# Protein distribution across nuclear, cytosolic and whole-cell fractions of human neural stem cells (rows 1–231 of 3702)

Human neural stem cells grown in culture were split into nuclear and cytosolic extracts, which were compared with whole-cell input. The work set out to find cytoskeletal proteins in the nucleus. Among these is MAP1B, a microtubule-associated protein that is mutated in periventricular heterotopia, usually seen as a disorder of neuronal migration. The study instead finds that MAP1B enters the nucleus of neural stem cells and works with the BAF chromatin-remodelling complex to steer their fate. Disturbing this nuclear role produces ectopic neurons, as seen in patients.

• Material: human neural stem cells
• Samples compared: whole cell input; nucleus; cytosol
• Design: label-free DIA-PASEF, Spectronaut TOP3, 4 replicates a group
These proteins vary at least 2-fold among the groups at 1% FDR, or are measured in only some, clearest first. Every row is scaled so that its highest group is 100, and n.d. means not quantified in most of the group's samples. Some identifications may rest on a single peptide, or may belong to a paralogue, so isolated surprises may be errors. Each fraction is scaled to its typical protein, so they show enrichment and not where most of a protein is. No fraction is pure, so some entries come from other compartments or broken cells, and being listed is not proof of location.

| gene | accession | whole cell input | nucleus | cytosol |
| --- | --- | --- | --- | --- |
| PSIP1 | O75475 | 4 | 100 | 2 |
| HDGFL3 | Q9Y3E1 | 6 | 100 | 3 |
| UHRF1 | Q96T88 | 19 | 100 | 3 |
| PHF14 | O94880 | 3 | 100 | 4 |
| BRD3 | Q15059 | 9 | 100 | 3 |
| VRK1 | Q99986 | 10 | 100 | 3 |
| DPF2 | Q92785 | 20 | 100 | 3 |
| HMGA2 | P52926 | 4 | 100 | 1 |
| LRWD1 | Q9UFC0 | 19 | 100 | 4 |
| ARID1A | O14497 | 14 | 100 | 3 |
| CREB1 | P16220 | 13 | 100 | 5 |
| TIGD2 | Q4W5G0 | 23 | 100 | 2 |
| POGZ | Q7Z3K3 | 17 | 100 | 2 |
| SMARCD1 | Q96GM5 | 18 | 100 | 4 |
| MBD6 | Q96DN6 | 1 | 100 | 1 |
| HIPK3 | Q9H422 | 2 | n.d. | 100 |
| PLA2G4A | P47712 | 82 | 5 | 100 |
| MACROH2A2 | Q9P0M6 | 2 | 100 | 2 |
| VEZF1 | Q14119 | 22 | 100 | 5 |
| BRD2 | P25440 | 15 | 100 | 6 |
| MACROH2A1 | O75367 | 3 | 100 | 2 |
| SCML2 | Q9UQR0 | 18 | 100 | 3 |
| DNMT3B | Q9UBC3 | 7 | 100 | 2 |
| NSD3 | Q9BZ95 | 6 | 100 | 3 |
| ARID1B | Q8NFD5 | 14 | 100 | 3 |
| ZMYND8 | Q9ULU4 | 12 | 100 | 2 |
| HMGA1 | P17096 | 7 | 100 | 3 |
| RSF1 | Q96T23 | 3 | 100 | 3 |
| KIF22 | Q14807 | 21 | 100 | 5 |
| CHD7 | Q9P2D1 | 10 | 100 | 4 |
| ZNF384 | Q8TF68 | 6 | 100 | 5 |
| USP48 | Q86UV5 | 18 | 100 | 6 |
| KIF20A | O95235 | 27 | 100 | 5 |
| CECR2 | Q9BXF3 | 8 | 100 | 5 |
| SMARCB1 | Q12824 | 21 | 100 | 5 |
| DNMT1 | P26358 | 21 | 100 | 6 |
| TFAP4 | Q01664 | 22 | 100 | 6 |
| UHRF2 | Q96PU4 | 23 | 100 | 5 |
| GATAD2B | Q8WXI9 | 19 | 100 | 5 |
| ARID3B | Q8IVW6 | 27 | 100 | 6 |
| MSL1 | Q68DK7 | 19 | 100 | 6 |
| BEND3 | Q5T5X7 | 29 | 100 | 6 |
| HMG20A | Q9NP66 | 6 | 100 | 7 |
| EHMT2 | Q96KQ7 | 21 | 100 | 6 |
| CDCA5 | Q96FF9 | 17 | 100 | 5 |
| GATAD2A | Q86YP4 | 17 | 100 | 4 |
| OTX2 | P32243 | 25 | 100 | 5 |
| HMGN1 | P05114 | 7 | 100 | 4 |
| SMARCE1 | Q969G3 | 22 | 100 | 6 |
| UBP1 | Q9NZI7 | 19 | 100 | 6 |
| DEK | P35659 | 18 | 100 | 5 |
| DNMT3A | Q9Y6K1 | 8 | 100 | 3 |
| SALL1 | Q9NSC2 | 18 | 100 | 6 |
| HIC2 | Q96JB3 | 29 | 100 | 8 |
| BANP | Q8N9N5 | 18 | 100 | 5 |
| SMARCD3 | Q6STE5 | 15 | 100 | 5 |
| MDC1 | Q14676 | 5 | 100 | 6 |
| ZNF362 | Q5T0B9 | 6 | 100 | 6 |
| BAZ1A | Q9NRL2 | 4 | 100 | 4 |
| TOP2A | P11388 | 4 | 100 | 6 |
| TMEM209 | Q96SK2 | 39 | 100 | 8 |
| TOP2B | Q02880 | 4 | 100 | 5 |
| BAZ1B | Q9UIG0 | 5 | 100 | 3 |
| PHIP | Q8WWQ0 | 6 | 100 | 2 |
| TOP1 | P11387 | 10 | 100 | 9 |
| KAT7 | O95251 | 10 | 100 | 4 |
| MEAF6 | Q9HAF1 | 17 | 100 | 8 |
| SMARCA1 | P28370 | 8 | 100 | 5 |
| KDM1B | Q8NB78 | 8 | 100 | 7 |
| SREK1 | Q8WXA9 | 18 | 100 | 7 |
| SAMD1 | Q6SPF0 | 26 | 100 | 8 |
| HOMEZ | Q8IX15 | 26 | 100 | 7 |
| JUND | P17535 | 27 | 100 | 8 |
| ZNF143 | P52747 | 25 | 100 | 8 |
| SMPD4 | Q9NXE4 | 28 | 100 | 8 |
| BPTF | Q12830 | 9 | 100 | 5 |
| MSL2 | Q9HCI7 | 15 | 100 | 6 |
| HMGN5 | P82970 | 17 | 100 | 8 |
| MPG | P29372 | 21 | 100 | 8 |
| SMARCA5 | O60264 | 9 | 100 | 7 |
| L3MBTL3 | Q96JM7 | 24 | 100 | 7 |
| NUP210 | Q8TEM1 | 39 | 100 | 8 |
| CHAF1A | Q13111 | 9 | 100 | 5 |
| SP3 | Q02447 | 11 | 100 | 6 |
| PHF20 | Q9BVI0 | 15 | 100 | 7 |
| SMARCD2 | Q92925 | 18 | 100 | 6 |
| MRGBP | Q9NV56 | 15 | 100 | 8 |
| CBX8 | Q9HC52 | 26 | 100 | 9 |
| ANKRA2 | Q9H9E1 | 6 | 100 | 4 |
| HMGN3 | Q15651 | 6 | 100 | 4 |
| ZBTB40 | Q9NUA8 | 25 | 100 | 9 |
| ACIN1 | Q9UKV3 | 9 | 100 | 7 |
| FOXP4 | Q8IVH2 | 27 | 100 | 7 |
| TPX2 | Q9ULW0 | 13 | 100 | 4 |
| RAD18 | Q9NS91 | 21 | 100 | 9 |
| CBX5 | P45973 | 15 | 100 | 6 |
| BRPF3 | Q9ULD4 | 10 | 100 | 5 |
| TFCP2 | Q12800 | 23 | 100 | 8 |
| RBPJ | Q06330 | 16 | 100 | 9 |
| CHD2 | O14647 | 16 | 100 | 8 |
| NR2C2 | P49116 | 22 | 100 | 9 |
| ZNF687 | Q8N1G0 | 17 | 100 | 5 |
| PDS5B | Q9NTI5 | 22 | 100 | 10 |
| KDM5B | Q9UGL1 | 16 | 100 | 7 |
| LMNB1 | P20700 | 58 | 100 | 10 |
| BCL7C | Q8WUZ0 | 22 | 100 | 7 |
| MORF4L1 | Q9UBU8 | 18 | 100 | 10 |
| SUPT16H | Q9Y5B9 | 6 | 100 | 8 |
| MTA1 | Q13330 | 20 | 100 | 7 |
| ADNP | Q9H2P0 | 18 | 100 | 4 |
| CDK2AP1 | O14519 | 20 | 100 | 8 |
| ORC1 | Q13415 | 23 | 100 | 7 |
| CBX2 | Q14781 | 22 | 100 | 9 |
| SRSF10 | O75494 | 15 | 100 | 10 |
| KHDRBS3 | O75525 | 7 | 100 | 8 |
| ZNF710 | Q8N1W2 | 21 | 100 | 7 |
| SALL4 | Q9UJQ4 | 25 | 100 | 10 |
| SUN2 | Q9UH99 | 55 | 100 | 8 |
| TRA2A | Q13595 | 14 | 100 | 10 |
| HMBOX1 | Q6NT76 | 23 | 100 | 10 |
| HIRA | P54198 | 16 | 100 | 7 |
| BAZ2A | Q9UIF9 | 6 | 100 | 6 |
| KDM2A | Q9Y2K7 | 15 | 100 | 8 |
| LMNB2 | Q03252 | 68 | 100 | 10 |
| INCENP | Q9NQS7 | 10 | 100 | 5 |
| MAZ | P56270 | 20 | 100 | 8 |
| C1orf174 | Q8IYL3 | 30 | 100 | 10 |
| CMAS | Q8NFW8 | 13 | 100 | 8 |
| TFAM | Q00059 | 36 | 100 | 8 |
| POU2F1 | P14859 | 27 | 100 | 6 |
| RAD51AP1 | Q96B01 | 15 | 100 | 8 |
| CHD4 | Q14839 | 21 | 100 | 7 |
| ATF7 | P17544 | 25 | 100 | 11 |
| ATF2 | P15336 | 22 | 100 | 6 |
| CXXC5 | Q7LFL8 | 33 | 100 | 9 |
| MAX | P61244 | 29 | 100 | 11 |
| UTP4 | Q969X6 | 12 | 100 | 9 |
| XPC | Q01831 | 12 | 100 | 9 |
| ZNF219 | Q9P2Y4 | 35 | 100 | 11 |
| ZBED4 | O75132 | 23 | 100 | 11 |
| C19orf47 | Q8N9M1 | 20 | 100 | 7 |
| ZBTB43 | O43298 | 24 | 100 | 10 |
| PCGF6 | Q9BYE7 | 18 | 100 | 10 |
| PAX6 | P26367 | 28 | 100 | 5 |
| SARNP | P82979 | 25 | 100 | 12 |
| SMARCA4 | P51532 | 28 | 100 | 12 |
| ZBTB39 | O15060 | 21 | 100 | 8 |
| TRA2B | P62995 | 16 | 100 | 10 |
| ARID4A | P29374 | 24 | 100 | 11 |
| BCLAF1 | Q9NYF8 | 40 | 100 | 12 |
| RFX5 | P48382 | 27 | 100 | 9 |
| RALY | Q9UKM9 | 8 | 100 | 6 |
| H2AX | P16104 | 8 | 100 | 5 |
| HDGFL2 | Q7Z4V5 | 16 | 100 | 9 |
| ZNF644 | Q9H582 | 30 | 100 | 10 |
| GTF2IRD1 | Q9UHL9 | 27 | 100 | 11 |
| THRAP3 | Q9Y2W1 | 35 | 100 | 11 |
| JADE1 | Q6IE81 | 7 | 100 | 5 |
| ELF1 | P32519 | 23 | 100 | 9 |
| FN1 | P02751 | 8 | 100 | 10 |
| FBXO38 | Q6PIJ6 | 21 | 100 | 11 |
| MECP2 | P51608 | 6 | 100 | 6 |
| BARD1 | Q99728 | 21 | 100 | 10 |
| ZNF580 | Q9UK33 | 27 | 100 | 8 |
| TADA3 | O75528 | 23 | 100 | 13 |
| MLLT1 | Q03111 | 26 | 100 | 12 |
| TERF2 | Q15554 | 23 | 100 | 10 |
| FOXP1 | Q9H334 | 21 | 100 | 5 |
| CBX1 | P83916 | 20 | 100 | 8 |
| TIAL1 | Q01085 | 23 | 100 | 13 |
| CHAMP1 | Q96JM3 | 28 | 100 | 8 |
| SP1 | P08047 | 28 | 100 | 11 |
| SMARCC1 | Q92922 | 21 | 100 | 8 |
| CTDSPL2 | Q05D32 | 22 | 100 | 7 |
| CCNL1 | Q9UK58 | 22 | 100 | 13 |
| IKZF4 | Q9H2S9 | 23 | 100 | 10 |
| ZNF532 | Q9HCE3 | 22 | 100 | 5 |
| TCF7L2 | Q9NQB0 | 25 | 100 | 9 |
| ZNF512B | Q96KM6 | 24 | 100 | 10 |
| PWWP2A | Q96N64 | 19 | 100 | 6 |
| ZNF280C | Q8ND82 | 5 | 100 | 8 |
| PRDM10 | Q9NQV6 | 15 | 100 | 10 |
| DMAP1 | Q9NPF5 | 18 | 100 | 8 |
| PTBP2 | Q9UKA9 | 19 | 100 | 14 |
| DHX8 | Q14562 | 19 | 100 | 12 |
| SP4 | Q02446 | 18 | 100 | 8 |
| UBTF | P17480 | 11 | 100 | 7 |
| ORC2 | Q13416 | 27 | 100 | 12 |
| SRCAP | Q6ZRS2 | 8 | 100 | 6 |
| HMGN4 | O00479 | 10 | 100 | 7 |
| KIF18B | Q86Y91 | 25 | 100 | 9 |
| HMGN2 | P05204 | 9 | 100 | 8 |
| ZNF516 | Q92618 | 25 | 100 | 10 |
| NIPBL | Q6KC79 | 13 | 100 | 8 |
| U2AF2 | P26368 | 26 | 100 | 14 |
| YY1 | P25490 | 19 | 100 | 8 |
| ZNF24 | P17028 | 30 | 100 | 11 |
| EHMT1 | Q9H9B1 | 35 | 100 | 11 |
| TGIF2 | Q9GZN2 | 19 | 100 | 7 |
| CIZ1 | Q9ULV3 | 25 | 100 | 10 |
| HELLS | Q9NRZ9 | 30 | 100 | 15 |
| ARID3A | Q99856 | 25 | 100 | 7 |
| MSL3 | Q8N5Y2 | 20 | 100 | 8 |
| SSRP1 | Q08945 | 9 | 100 | 12 |
| RYBP | Q8N488 | 21 | 100 | 14 |
| WDR75 | Q8IWA0 | 16 | 100 | 11 |
| SRBD1 | Q8N5C6 | 18 | 100 | 11 |
| ZNF787 | Q6DD87 | 24 | 100 | 11 |
| WDR43 | Q15061 | 11 | 100 | 9 |
| ZBTB10 | Q96DT7 | 27 | 100 | 14 |
| RLF | Q13129 | 11 | 100 | 5 |
| YTHDC1 | Q96MU7 | 13 | 100 | 13 |
| NUP35 | Q8NFH5 | 37 | 100 | 12 |
| LUC7L3 | O95232 | 27 | 100 | 15 |
| ZBTB33 | Q86T24 | 19 | 100 | 9 |
| RREB1 | Q92766 | 16 | 100 | 9 |
| CKAP5 | Q14008 | 31 | 100 | 12 |
| MPHOSPH8 | Q99549 | 11 | 100 | 6 |
| ATAD5 | Q96QE3 | 21 | 100 | 10 |
| ZNF146 | Q15072 | 28 | 100 | 14 |
| CHAF1B | Q13112 | 18 | 100 | 14 |
| ORC3 | Q9UBD5 | 26 | 100 | 11 |
| RFX2 | P48378 | 31 | 100 | 15 |
| FRMD4A | Q9P2Q2 | 22 | 100 | 13 |
| ZFHX3 | Q15911 | 21 | 100 | 9 |
| VRK3 | Q8IV63 | 14 | 100 | 14 |
| PRPF40A | O75400 | 29 | 100 | 16 |
| BCL7B | Q9BQE9 | 26 | 100 | 11 |
| MYBL2 | P10244 | 28 | 100 | 10 |
| PRDM2 | Q13029 | 11 | 100 | 8 |
| RAI1 | Q7Z5J4 | 9 | 100 | 7 |

Chromatin readers and modifiers dominate the nuclear peak. These include PSIP1, HDGFL3, BRD2, BRD3, UHRF1, DNMT3B and HMGA1/2, as well as the BAF subunits ARID1A, ARID1B, SMARCD1 and DPF2. Cytoplasmic proteins such as PSMA3, TLN1 and PLA2G4A peak in the cytosol. A few membrane or secreted proteins, for example MFGE8 and GPRC5C, also peak in the nuclear fraction, a sign that this pellet carries some membrane material.